**Proteins secreted by rat NR8383 alveolar macrophages across a Poly(I:C) dose range**

NR8383, a rat alveolar macrophage cell line, was starved overnight and then kept for 24 h in serum-free medium with no Poly(I:C) or with 5, 10 or 15 µg/ml of it. Poly(I:C) is a synthetic double-stranded RNA analogue that mimics viral RNA; it activates the receptor TLR3 and drives interferon and pro-inflammatory signalling. The medium was cleared of cells and debris by centrifugation and filtration, then digested and analysed as a secretome.

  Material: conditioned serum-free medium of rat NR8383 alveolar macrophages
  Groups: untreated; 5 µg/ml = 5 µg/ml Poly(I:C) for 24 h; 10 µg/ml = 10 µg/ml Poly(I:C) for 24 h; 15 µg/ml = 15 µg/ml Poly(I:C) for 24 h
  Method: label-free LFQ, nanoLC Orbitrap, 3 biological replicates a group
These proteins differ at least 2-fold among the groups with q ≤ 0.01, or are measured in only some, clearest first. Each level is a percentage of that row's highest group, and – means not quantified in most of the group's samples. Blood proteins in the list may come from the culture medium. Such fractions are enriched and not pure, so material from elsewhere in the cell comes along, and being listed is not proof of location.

| symbol | name | untreated | 5 µg/ml | 10 µg/ml | 15 µg/ml |
| --- | --- | --- | --- | --- | --- |
| Cxcl10 | C-X-C motif chemokine 10 | <1 | 90 | 100 | 71 |
| Ccl3 | C-C motif chemokine 3 | 6 | 99 | 100 | 98 |
| Lyz1 | Lysozyme C-1 | 100 | 33 | 31 | 30 |
| Lpl | Lipoprotein lipase | 100 | 31 | 24 | 27 |
| Gbp2 | Guanylate-binding protein 2 | 20 | 90 | 100 | 84 |
| Smpdl3a | Cyclic GMP-AMP phosphodiesterase SMPDL3A | 100 | 42 | 32 | 34 |
| Nucb1 | Nucleobindin-1 | 100 | 48 | 45 | 50 |
| Qsox1 | Sulfhydryl oxidase 1 | 100 | 43 | 38 | 28 |
| Psap | Prosaposin | 100 | 59 | 53 | 48 |
| Mmp9 | Matrix metalloproteinase-9 | 100 | 53 | 46 | 41 |
| Aplp2 | Amyloid beta precursor like protein 2 | 100 | 39 | 47 | 42 |
| Ctss | Cathepsin S | 100 | 60 | 44 | 55 |
| Atp6ap1 | V-type proton ATPase subunit S1 | 100 | 48 | 44 | 43 |
| Ctsd | Cathepsin D | 100 | 48 | 44 | 41 |
| Khsrp | Far upstream element-binding protein 2 | 39 | 74 | 84 | 100 |
| Ppt1 | Palmitoyl-protein thioesterase 1 | 100 | 70 | 60 | 43 |
| Ifi30 | Gamma-interferon-inducible lysosomal thiol reductase | 100 | 54 | 48 | 50 |
| Timp2 | Metalloproteinase inhibitor 2 | 100 | 53 | 46 | 56 |
| Hsp90b1 | Endoplasmin | 100 | 60 | 55 | 48 |
| Vwa5a | von Willebrand factor A domain-containing protein 5A | 48 | 95 | 83 | 100 |

The chemokines Cxcl10 and Ccl3 and the interferon-inducible GTPase Gbp2 are low without stimulation and near their maximum even at the lowest dose. Several lysosomal and secreted proteins are highest in unstimulated medium, including cathepsins D and S, prosaposin, palmitoyl-protein thioesterase 1, lysozyme, lipoprotein lipase and Mmp9. Cytosolic proteins such as Gbp2 and Khsrp probably reach the medium through cell leakage or death rather than classical secretion.